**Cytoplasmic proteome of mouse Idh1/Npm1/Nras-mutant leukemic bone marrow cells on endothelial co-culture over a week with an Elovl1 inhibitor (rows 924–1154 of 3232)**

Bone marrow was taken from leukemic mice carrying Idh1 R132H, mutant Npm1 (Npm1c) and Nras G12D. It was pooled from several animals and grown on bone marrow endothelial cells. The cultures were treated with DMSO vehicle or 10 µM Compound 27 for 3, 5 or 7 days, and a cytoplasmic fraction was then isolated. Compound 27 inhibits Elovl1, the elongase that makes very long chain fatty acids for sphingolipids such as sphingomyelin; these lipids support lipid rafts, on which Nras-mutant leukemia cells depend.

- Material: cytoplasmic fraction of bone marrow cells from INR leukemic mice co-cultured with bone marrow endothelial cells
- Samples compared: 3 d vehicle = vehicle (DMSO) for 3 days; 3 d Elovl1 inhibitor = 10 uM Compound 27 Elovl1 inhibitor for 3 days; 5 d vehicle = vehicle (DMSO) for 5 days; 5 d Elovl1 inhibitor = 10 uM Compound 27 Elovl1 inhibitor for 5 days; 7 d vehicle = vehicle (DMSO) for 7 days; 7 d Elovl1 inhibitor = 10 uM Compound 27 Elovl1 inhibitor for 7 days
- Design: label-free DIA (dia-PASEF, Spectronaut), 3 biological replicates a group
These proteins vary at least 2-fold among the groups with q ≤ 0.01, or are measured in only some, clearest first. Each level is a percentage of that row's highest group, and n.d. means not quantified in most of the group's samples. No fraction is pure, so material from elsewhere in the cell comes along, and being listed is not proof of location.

| Symbol | Name | 3 d vehicle | 3 d Elovl1 inhibitor | 5 d vehicle | 5 d Elovl1 inhibitor | 7 d vehicle | 7 d Elovl1 inhibitor |
| --- | --- | --- | --- | --- | --- | --- | --- |
| Anxa6 | Annexin A6 | 39 | 45 | 70 | 83 | 100 | 94 |
| Atad2 | ATPase family AAA domain-containing protein 2 | 84 | 100 | 32 | 48 | 16 | 23 |
| Soat1 | Sterol O-acyltransferase 1 | 21 | 67 | 22 | 42 | 28 | 100 |
| Znf609 | Zinc finger protein 609 | 100 | 69 | 87 | 40 | 40 | 25 |
| Gsta4 | Glutathione S-transferase A4 | 83 | 54 | 100 | 50 | 86 | 35 |
| Uhrf2 | E3 ubiquitin-protein ligase UHRF2 | 92 | 100 | 48 | 47 | 27 | 30 |
| Epb41l1 | Band 4.1-like protein 1 | 25 | 30 | 39 | 64 | 49 | 100 |
| Mrc2 | C-type mannose receptor 2 | 98 | 73 | 64 | 11 | 53 | 100 |
| Uap1l1 | UDP-N-acetylhexosamine pyrophosphorylase-like protein 1 | 36 | 43 | 45 | 73 | 63 | 100 |
| Ddx18 | ATP-dependent RNA helicase DDX18 | 89 | 100 | 54 | 37 | 36 | 27 |
| Prc1 | Protein regulator of cytokinesis 1 | 100 | 76 | 57 | 43 | 33 | 34 |
| Kdm5a | Lysine-specific demethylase 5A | 100 | 85 | 83 | 48 | 46 | 30 |
| Mtmr4 | Phosphatidylinositol-3,5-bisphosphate 3-phosphatase MTMR4 | 91 | 100 | 39 | 45 | 32 | 39 |
| Smpdl3b | Acid sphingomyelinase-like phosphodiesterase 3b | 23 | 47 | 23 | 74 | 28 | 100 |
| Creg1 | Protein CREG1 | 31 | 45 | 68 | 88 | 84 | 100 |
| Plrg1 | Pleiotropic regulator 1 | 100 | 70 | 64 | 36 | 38 | 27 |
| Recql | ATP-dependent DNA helicase Q1 | 100 | 76 | 77 | 41 | 50 | 32 |
| Smc3 | Structural maintenance of chromosomes protein 3 | 100 | 93 | 65 | 49 | 47 | 35 |
| Filip1l | Filamin A-interacting protein 1-like | 32 | 44 | 37 | 95 | 69 | 100 |
| Nol9 | Polynucleotide 5'-hydroxyl-kinase NOL9 | 100 | 96 | 71 | 59 | 49 | 37 |
| Gpx1 | Glutathione peroxidase 1 | 47 | 35 | 69 | 52 | 91 | 100 |
| Mefv | Pyrin | 40 | 35 | 74 | 78 | 100 | 58 |
| Dbn1 | Drebrin | 36 | 41 | 41 | 69 | 45 | 100 |
| Sf3a1 | Splicing factor 3A subunit 1 | 100 | 84 | 78 | 52 | 56 | 33 |
| Asf1a | Histone chaperone ASF1A | 100 | 78 | 66 | 47 | 44 | 31 |
| Sirt2 | NAD-dependent protein deacetylase sirtuin-2 | 37 | 40 | 46 | 72 | 70 | 100 |
| Snrpa1 | U2 small nuclear ribonucleoprotein A' | 100 | 82 | 83 | 48 | 59 | 36 |
| Rbbp5 | Retinoblastoma-binding protein 5 | 100 | 91 | 61 | 46 | 47 | 33 |
| Lcp1 | Plastin-2 | 42 | 41 | 60 | 75 | 100 | 95 |
| Lrr1 | Leucine-rich repeat protein 1 | 100 | 80 | 64 | 46 | 33 | 28 |
| Rcc1 | Regulator of chromosome condensation | 97 | 100 | 50 | 63 | 25 | 56 |
| Papolg | Poly(A) polymerase gamma | 100 | 87 | 73 | 44 | 49 | 31 |
| Slx9 | Ribosome biogenesis protein SLX9 homolog | 100 | 79 | 62 | 53 | 43 | 32 |
| Rnd3 | Rho-related GTP-binding protein RhoE | n.d. | 35 | 13 | 94 | 42 | 100 |
| Snrnp27 | U4/U6.U5 small nuclear ribonucleoprotein 27 kDa protein | 100 | 83 | 83 | 65 | 50 | 26 |
| Gpatch11 | G patch domain-containing protein 11 | 100 | 79 | 63 | 52 | 37 | 24 |
| Cbx3 | Chromobox protein homolog 3 | 100 | 74 | 83 | 50 | 69 | 33 |
| Fbl | rRNA 2'-O-methyltransferase fibrillarin | 100 | 98 | 58 | 47 | 42 | 35 |
| Gbp5 | Guanylate-binding protein 5 | 35 | 37 | 51 | 93 | 87 | 100 |
| Gnb1 | Guanine nucleotide-binding protein G(I)/G(S)/G(T) subunit beta-1 | 29 | 33 | 46 | 52 | 62 | 100 |
| Cap1 | Adenylyl cyclase-associated protein 1 | 42 | 42 | 55 | 77 | 84 | 100 |
| Gdf15 | Growth/differentiation factor 15 | 100 | 30 | 34 | 65 | 21 | 68 |
| Trap1 | Heat shock protein 75 kDa, mitochondrial | 66 | 78 | 100 | 59 | 22 | 32 |
| Cttnbp2nl | CTTNBP2 N-terminal-like protein | 26 | 32 | 29 | 58 | 47 | 100 |
| Fas | Tumor necrosis factor receptor superfamily member 6 | 22 | 32 | 18 | 60 | 45 | 100 |
| Hnrnpul2 | Heterogeneous nuclear ribonucleoprotein U-like protein 2 | 100 | 93 | 52 | 61 | 32 | 32 |
| Mavs | Mitochondrial antiviral-signaling protein | 37 | 61 | 67 | 84 | 100 | 98 |
| Zc3h13 | Zinc finger CCCH domain-containing protein 13 | 100 | 98 | 62 | 45 | 38 | 27 |
| Gdi1 | Rab GDP dissociation inhibitor alpha | 42 | 36 | 60 | 68 | 92 | 100 |
| Svip | Small VCP/p97-interacting protein | 48 | 45 | 100 | 31 | 85 | 30 |
| Spag5 | Sperm-associated antigen 5 | 100 | 89 | 61 | 49 | 41 | 29 |
| Rtp4 | Receptor-transporting protein 4 | 37 | 73 | 30 | 98 | 44 | 100 |
| Pcbd1 | Pterin-4-alpha-carbinolamine dehydratase | 100 | 79 | 85 | 42 | 68 | 32 |
| Gtf3c2 | General transcription factor 3C polypeptide 2 | 95 | 100 | 46 | 58 | 31 | 44 |
| Fam133b | Protein FAM133B | 100 | 81 | 57 | 51 | 46 | 26 |
| Foxp1 | Forkhead box protein P1 | 96 | 100 | 53 | 42 | 34 | 29 |
| Prcp | Lysosomal Pro-X carboxypeptidase | 29 | 50 | 49 | 91 | 59 | 100 |
| Dlgap5 | Disks large-associated protein 5 | 94 | 100 | 58 | 67 | 41 | 33 |
| Ifi205a | Interferon-activable protein 205-A | 28 | 30 | 26 | 62 | 73 | 100 |
| Cd300lf | CMRF35-like molecule 1 | n.d. | 17 | 30 | 55 | 55 | 100 |
| Manba | Beta-mannosidase | 32 | 55 | 68 | 98 | 100 | 94 |
| Kat14 | Cysteine-rich protein 2-binding protein | 66 | 59 | 35 | 32 | 24 | 100 |
| Pask | PAS domain-containing serine/threonine-protein kinase | 100 | 81 | 72 | 57 | 51 | 38 |
| Nob1 | RNA-binding protein NOB1 | 100 | 96 | 77 | 67 | 49 | 38 |
| Tsr1 | Pre-rRNA-processing protein TSR1 homolog | 100 | 97 | 84 | 61 | 54 | 35 |
| Nhsl2 | NHS-like protein 2 | 48 | 31 | 97 | 56 | 100 | 54 |
| Aebp2 | Zinc finger protein AEBP2 | 100 | 91 | 46 | 51 | 35 | 30 |
| Usp42 | Ubiquitin carboxyl-terminal hydrolase 42 | 26 | 33 | 33 | 52 | 60 | 100 |
| Oas1a | 2'-5'-oligoadenylate synthase 1A | 29 | 59 | 23 | 55 | 44 | 100 |
| Sf3b5 | Splicing factor 3B subunit 5 | 100 | 85 | 65 | 51 | 57 | 30 |
| Atp6v1f | V-type proton ATPase subunit F | 40 | 37 | 58 | 67 | 91 | 100 |
| Clk1 | Dual specificity protein kinase CLK1 | 100 | 81 | 87 | 58 | 45 | 30 |
| Mbip | MAP3K12-binding inhibitory protein 1 | 100 | 93 | 36 | 41 | 21 | 15 |
| Cmpk1 | UMP-CMP kinase | 44 | 40 | 59 | 72 | 87 | 100 |
| Atg3 | Ubiquitin-like-conjugating enzyme ATG3 | 46 | 41 | 59 | 69 | 86 | 100 |
| Arid1b | AT-rich interactive domain-containing protein 1B | 100 | 72 | 31 | 33 | 21 | 27 |
| Selenoh | Selenoprotein H | 100 | 86 | 84 | 47 | 61 | 31 |
| Ddx27 | Probable ATP-dependent RNA helicase DDX27 | 100 | 97 | 55 | 46 | 39 | 33 |
| Brd2 | Bromodomain-containing protein 2 | 100 | 90 | 48 | 50 | 41 | 35 |
| Tbc1d31 | TBC1 domain family member 31 | 94 | 100 | 77 | 62 | 43 | 24 |
| Tcof1 | Treacle protein | 100 | 77 | 68 | 45 | 36 | 31 |
| Lamb2 | Laminin subunit beta-2 | 24 | 42 | 23 | 59 | 20 | 100 |
| Lrp1 | Prolow-density lipoprotein receptor-related protein 1 | 33 | 39 | 28 | 45 | 61 | 100 |
| Cep55 | Centrosomal protein of 55 kDa | 100 | 96 | 92 | 70 | 66 | 36 |
| Nr2f2 | COUP transcription factor 2 | 64 | 100 | 31 | 73 | 21 | 30 |
| Pdcd2l | Programmed cell death protein 2-like | 51 | 70 | 30 | 92 | 48 | 100 |
| Nisch | Nischarin | 40 | 52 | 57 | 86 | 91 | 100 |
| Herc6 | E3 ISG15--protein ligase Herc6 | 38 | 64 | 34 | 100 | 40 | 75 |
| Las1l | Ribosomal biogenesis protein LAS1L | 100 | 90 | 73 | 59 | 54 | 37 |
| Mphosph10 | U3 small nucleolar ribonucleoprotein protein MPP10 | 100 | 84 | 78 | 46 | 48 | 32 |
| Pdcd7 | Programmed cell death protein 7 | 100 | 79 | 86 | 40 | 55 | 28 |
| Eps8 | Epidermal growth factor receptor kinase substrate 8 | 29 | 35 | 35 | 64 | 55 | 100 |
| Sh3bgrl | Adapter Sh3bgrl | 40 | 38 | 46 | 68 | 75 | 100 |
| Klf2 | Krueppel-like factor 2 | 51 | 100 | 29 | 48 | 30 | 24 |
| Cspp1 | Centrosome and spindle pole associated protein 1 | 100 | 91 | 47 | 62 | 24 | 37 |
| U2af1l4 | Splicing factor U2AF 26 kDa subunit | 100 | 79 | 71 | 59 | 33 | 30 |
| Rrp1b | Ribosomal RNA processing protein 1 homolog B | 100 | 99 | 77 | 45 | 61 | 30 |
| Srgap2 | SLIT-ROBO Rho GTPase-activating protein 2 | 45 | 41 | 53 | 74 | 82 | 100 |
| Men1 | Menin | 100 | 91 | 51 | 57 | 45 | 24 |
| Itga7 | Integrin alpha-7 | 28 | 33 | 45 | 86 | 48 | 100 |
| Arf2 | ADP-ribosylation factor 2 | 32 | 26 | 51 | 73 | 69 | 100 |
| Pcna | Proliferating cell nuclear antigen | 100 | 87 | 81 | 63 | 56 | 40 |
| Arhgdia | Rho GDP-dissociation inhibitor 1 | 46 | 44 | 59 | 72 | 83 | 100 |
| Kif3b | Kinesin-like protein KIF3B | 40 | 40 | 52 | 77 | 73 | 100 |
| Nip7 | 60S ribosome subunit biogenesis protein NIP7 homolog | 79 | 100 | 60 | 44 | 33 | 24 |
| Nfkb2 | Nuclear factor NF-kappa-B p100 subunit | 36 | 49 | 45 | 98 | 69 | 100 |
| Gss | Glutathione synthetase | 47 | 40 | 69 | 72 | 100 | 89 |
| Nom1 | Nucleolar MIF4G domain-containing protein 1 | 100 | 92 | 62 | 42 | 52 | 30 |
| Mmp14 | Matrix metalloproteinase-14 | 45 | 70 | 33 | 100 | 46 | 96 |
| Fcho1 | F-BAR domain only protein 1 | 100 | 70 | 72 | 54 | 56 | 40 |
| G6pdx | Glucose-6-phosphate 1-dehydrogenase X | 43 | 42 | 61 | 76 | 97 | 100 |
| Arl5a | ADP-ribosylation factor-like protein 5A | 33 | 26 | 41 | 59 | 100 | 86 |
| Acat1 | Acetyl-CoA acetyltransferase, mitochondrial | 55 | 73 | 100 | 64 | 29 | 28 |
| Incenp | Inner centromere protein | 90 | 100 | 74 | 43 | 34 | 24 |
| Nop2 | 28S rRNA (cytosine-C(5))-methyltransferase | 100 | 87 | 63 | 49 | 40 | 30 |
| Arhgdib | Rho GDP-dissociation inhibitor 2 | 52 | 42 | 78 | 67 | 100 | 93 |
| Gapdh | Glyceraldehyde-3-phosphate dehydrogenase | 33 | 34 | 66 | 70 | 90 | 100 |
| Ccdc117 | Coiled-coil domain-containing protein 117 | 100 | 85 | 96 | 42 | 70 | 39 |
| Fabp3 | Fatty acid-binding protein, heart | 15 | 27 | 23 | 66 | 26 | 100 |
| Mastl | Serine/threonine-protein kinase greatwall | 100 | 95 | 60 | 65 | 40 | 29 |
| Kctd1 | BTB/POZ domain-containing protein KCTD1 | 100 | 70 | 51 | 23 | 45 | n.d. |
| Ints11 | Integrator complex subunit 11 | 100 | 90 | 81 | 54 | 60 | 37 |
| Adgrg1 | Adhesion G-protein coupled receptor G1 | 100 | 76 | 55 | 47 | 33 | 33 |
| Epn2 | Epsin-2 | 60 | 78 | 50 | 100 | 29 | 63 |
| Mmtag2 | Multiple myeloma tumor-associated protein 2 homolog | 98 | 100 | 37 | 57 | 31 | 40 |
| Fam114a1 | Protein Noxp20 | 41 | 36 | 71 | 75 | 100 | 100 |
| Skap2 | Src kinase-associated phosphoprotein 2 | 40 | 42 | 54 | 80 | 100 | 89 |
| Eurl | Protein EURL homolog | 100 | 82 | 97 | 68 | 90 | 34 |
| Pelp1 | Proline-, glutamic acid- and leucine-rich protein 1 | 100 | 91 | 75 | 49 | 56 | 35 |
| Tor4a | Torsin-4A | 22 | 45 | 34 | 43 | 64 | 100 |
| Elane | Neutrophil elastase | 27 | 11 | 52 | 28 | 100 | 42 |
| Phf14 | PHD finger protein 14 | 100 | 93 | 56 | 54 | 30 | 33 |
| Myo9b | Unconventional myosin-IXb | 44 | 41 | 53 | 63 | 86 | 100 |
| Atp6v1h | V-type proton ATPase subunit H | 43 | 41 | 65 | 73 | 100 | 100 |
| Taf9 | Transcription initiation factor TFIID subunit 9 | 100 | 74 | 67 | 41 | 40 | 29 |
| Cdc5l | Cell division cycle 5-like protein | 100 | 73 | 71 | 45 | 45 | 32 |
| Syap1 | Synapse-associated protein 1 | 43 | 38 | 67 | 68 | 90 | 100 |
| Aspm | Abnormal spindle-like microcephaly-associated protein homolog | 100 | 74 | 51 | 31 | 36 | 39 |
| Polr1b | DNA-directed RNA polymerase I subunit RPA2 | 89 | 100 | 49 | 52 | 39 | 33 |
| Ankrd13a | Ankyrin repeat domain-containing protein 13A | 100 | 72 | 90 | 51 | 79 | 43 |
| Plvap | Plasmalemma vesicle-associated protein | 22 | 58 | 27 | 89 | 24 | 100 |
| Cdr2l | Cerebellar degeneration-related protein 2-like | 34 | 46 | 68 | 100 | 59 | 97 |
| Trim28 | Transcription intermediary factor 1-beta | 100 | 67 | 61 | 42 | 46 | 34 |
| Ap3m2 | AP-3 complex subunit mu-2 | 35 | 39 | 40 | 77 | 58 | 100 |
| Tnfsf9 | Tumor necrosis factor ligand superfamily member 9 | 15 | 38 | 30 | 100 | 50 | 78 |
| Jade1 | Protein Jade-1 | 100 | 94 | 59 | 60 | 24 | 24 |
| Gtf2e2 | General transcription factor IIE subunit 2 | 100 | 87 | 82 | 54 | 60 | 35 |
| Dbnl | Drebrin-like protein | 50 | 44 | 72 | 70 | 100 | 90 |
| Supt7l | STAGA complex 65 subunit gamma | 100 | 83 | 69 | 52 | 56 | 36 |
| Ptpn12 | Tyrosine-protein phosphatase non-receptor type 12 | 35 | 35 | 51 | 72 | 88 | 100 |
| Brd3 | Bromodomain-containing protein 3 | 90 | 100 | 48 | 40 | 38 | 32 |
| Tbp | TATA-box-binding protein | 80 | 100 | 67 | 64 | 48 | 29 |
| Q8VCE4 | Uncharacterized protein C9orf40 homolog | 100 | 71 | 70 | 38 | 40 | 24 |
| Rhog | Rho-related GTP-binding protein RhoG | 36 | 36 | 57 | 59 | 88 | 100 |
| Lnpep | Leucyl-cystinyl aminopeptidase | 37 | 59 | 54 | 100 | 73 | 98 |
| Sh3glb1 | Endophilin-B1 | 42 | 40 | 57 | 72 | 86 | 100 |
| Scaf8 | SR-related and CTD-associated factor 8 | 100 | 76 | 82 | 54 | 49 | 34 |
| Pepd | Xaa-Pro dipeptidase | 46 | 43 | 64 | 78 | 92 | 100 |
| Asah2 | Neutral ceramidase | 34 | 52 | 38 | 100 | 37 | 94 |
| Mis12 | Protein MIS12 homolog | 100 | 84 | 70 | 57 | 41 | 26 |
| Emsy | BRCA2-interacting transcriptional repressor EMSY | 100 | 80 | 69 | 49 | 40 | 31 |
| Sh3kbp1 | SH3 domain-containing kinase-binding protein 1 | 50 | 41 | 64 | 70 | 83 | 100 |
| Stat6 | Signal transducer and transcription activator 6 | 41 | 41 | 62 | 76 | 93 | 100 |
| Dapp1 | Dual adapter for phosphotyrosine and 3-phosphotyrosine and 3-phosphoinositide | 100 | 65 | 85 | 46 | 59 | 40 |
| Iah1 | Isoamyl acetate-hydrolyzing esterase 1 homolog | 40 | 40 | 48 | 69 | 79 | 100 |
| Ddi2 | Protein DDI1 homolog 2 | 44 | 43 | 64 | 71 | 91 | 100 |
| Actbl2 | Beta-actin-like protein 2 | 39 | 42 | 50 | 72 | 77 | 100 |
| Mef2d | Myocyte-specific enhancer factor 2D | 100 | 68 | 65 | 38 | 39 | 28 |
| Sf3a2 | Splicing factor 3A subunit 2 | 100 | 81 | 80 | 51 | 52 | 35 |
| Nol10 | Nucleolar protein 10 | 84 | 100 | 39 | 37 | 31 | 30 |
| Tjp1 | Tight junction protein 1 | 69 | 100 | 54 | 97 | 35 | 72 |
| Evi2a | Protein EVI2A | 26 | 33 | 32 | 100 | 56 | 82 |
| Ybx3 | Y-box-binding protein 3 | 100 | 88 | 74 | 64 | 57 | 36 |
| Itga5 | Integrin alpha-5 | 35 | 55 | 43 | 99 | 58 | 100 |
| Snrpd1 | Small nuclear ribonucleoprotein Sm D1 | 100 | 94 | 80 | 58 | 55 | 37 |
| Dgkg | Diacylglycerol kinase gamma | 58 | 47 | 91 | 60 | 100 | 40 |
| Cmss1 | Protein CMSS1 | 100 | 68 | 91 | 47 | 58 | 28 |
| Ephx1 | Epoxide hydrolase 1 | 68 | 100 | 41 | 55 | 29 | 43 |
| Sra1 | Steroid receptor RNA activator 1 | 46 | 41 | 63 | 71 | 79 | 100 |
| Csf2ra | Granulocyte-macrophage colony-stimulating factor receptor subunit alpha | 28 | 34 | 44 | 74 | 56 | 100 |
| Nsd3 | Histone-lysine N-methyltransferase NSD3 | 98 | 100 | 37 | 39 | 32 | 29 |
| Arhgap5 | Rho GTPase-activating protein 5 | 34 | 41 | 39 | 74 | 65 | 100 |
| Dnajc8 | DnaJ homolog subfamily C member 8 | 100 | 79 | 82 | 51 | 67 | 41 |
| Sf3b6 | Splicing factor 3B subunit 6 | 100 | 81 | 83 | 51 | 57 | 34 |
| Rcor1 | REST corepressor 1 | 100 | 78 | 73 | 44 | 54 | 34 |
| Cpsf3 | Cleavage and polyadenylation specificity factor subunit 3 | 100 | 88 | 72 | 59 | 59 | 40 |
| Ctsa | Lysosomal protective protein | 32 | 50 | 46 | 75 | 75 | 100 |
| Aasdhppt | L-aminoadipate-semialdehyde dehydrogenase-phosphopantetheinyl transferase | 100 | 80 | 80 | 54 | 54 | 40 |
| Stk26 | Serine/threonine-protein kinase 26 | 97 | 76 | 100 | 60 | 81 | 44 |
| Ipo11 | Importin-11 | 100 | 93 | 69 | 60 | 52 | 40 |
| Tars3 | Threonine--tRNA ligase 2, cytoplasmic | 100 | 82 | 100 | 58 | 73 | 40 |
| Inppl1 | Phosphatidylinositol 3,4,5-trisphosphate 5-phosphatase 2 | 38 | 39 | 48 | 72 | 60 | 100 |
| Mcm9 | DNA helicase MCM9 | 100 | 88 | 72 | 45 | 39 | 23 |
| Clic1 | Chloride intracellular channel protein 1 | 46 | 39 | 56 | 68 | 83 | 100 |
| Kif23 | Kinesin-like protein KIF23 | 100 | 92 | 59 | 52 | 34 | 31 |
| Phf23 | PHD finger protein 23 | 100 | 69 | 70 | 48 | 45 | 29 |
| Dhdh | Trans-1,2-dihydrobenzene-1,2-diol dehydrogenase | 50 | 42 | 73 | 62 | 100 | 95 |
| Glb1l | Beta-galactosidase-1-like protein | 34 | 54 | 81 | 93 | 98 | 100 |
| Dctpp1 | dCTP pyrophosphatase 1 | 100 | 89 | 78 | 56 | 70 | 39 |
| Taldo1 | Transaldolase | 50 | 37 | 76 | 56 | 100 | 89 |
| Utp14a | U3 small nucleolar RNA-associated protein 14 homolog A | 100 | 95 | 60 | 47 | 35 | 32 |
| Gas2l3 | GAS2-like protein 3 | 100 | 94 | 65 | 55 | 37 | 43 |
| Casp4 | Caspase-4 | 40 | 43 | 62 | 80 | 100 | 98 |
| Ubxn7 | UBX domain-containing protein 7 | 97 | 75 | 100 | 53 | 77 | 40 |
| Ubr7 | Putative E3 ubiquitin-protein ligase UBR7 | 100 | 82 | 65 | 59 | 48 | 38 |
| Slc23a2 | Solute carrier family 23 member 2 | 25 | 38 | 31 | 69 | 45 | 100 |
| Septin1 | Septin-1 | 100 | 88 | 80 | 59 | 67 | 36 |
| Stag2 | Cohesin subunit SA-2 | 99 | 100 | 67 | 56 | 48 | 36 |
| Sap130 | Histone deacetylase complex subunit SAP130 | 100 | 64 | 65 | 40 | 37 | 28 |
| Pqbp1 | Polyglutamine-binding protein 1 | 100 | 77 | 68 | 58 | 49 | 36 |
| Slc35a2 | UDP-galactose translocator | 23 | 49 | 38 | 39 | 22 | 100 |
| Syn1 | Synapsin-1 | n.d. | n.d. | 23 | 45 | 29 | 100 |
| Stk24 | Serine/threonine-protein kinase 24 | 46 | 41 | 70 | 59 | 100 | 82 |
| Cdc45 | Cell division control protein 45 homolog | 100 | 95 | 64 | 57 | 45 | 27 |
| Pde8a | High affinity cAMP-specific and IBMX-insensitive 3',5'-cyclic phosphodiesterase 8A | 24 | 32 | 33 | 71 | 67 | 100 |
| Leng8 | Leukocyte receptor cluster member 8 homolog | 95 | 100 | 76 | 47 | 47 | 31 |
| Plaur | Urokinase plasminogen activator surface receptor | 31 | 45 | 51 | 100 | 95 | 88 |
| Cdyl | Chromodomain Y-like protein | 85 | 100 | 44 | 40 | 25 | 29 |
| Gtf2h1 | General transcription factor IIH subunit 1 | 97 | 100 | 56 | 53 | 42 | 34 |
| Pinx1 | PIN2/TERF1-interacting telomerase inhibitor 1 | 91 | 100 | 63 | 55 | 41 | 28 |
| Fhip1b | FHF complex subunit HOOK-interacting protein 1B | 52 | 37 | 94 | 54 | 100 | 67 |
| Tbc1d2b | TBC1 domain family member 2B | 51 | 42 | 77 | 69 | 100 | 83 |
| Rnf138 | E3 ubiquitin-protein ligase RNF138 | 100 | 61 | 57 | 45 | 34 | 31 |
| Map2k1 | Dual specificity mitogen-activated protein kinase kinase 1 | 43 | 44 | 56 | 79 | 84 | 100 |
| Smarcc2 | SWI/SNF complex subunit SMARCC2 | 92 | 100 | 36 | 53 | 27 | 42 |
| Trim27 | Zinc finger protein RFP | 100 | 92 | 61 | 42 | 40 | 32 |
| Gtf2h4 | General transcription factor IIH subunit 4 | 95 | 100 | 65 | 52 | 44 | 36 |
| Hopx | Homeodomain-only protein | 45 | 31 | 89 | 58 | 100 | 53 |
| Wapl | Wings apart-like protein homolog | 100 | 89 | 61 | 48 | 42 | 30 |
| Elf2 | ETS-related transcription factor Elf-2 | 100 | 83 | 50 | 54 | 31 | 37 |
| Eno2 | Gamma-enolase | 35 | 37 | 56 | 59 | 82 | 100 |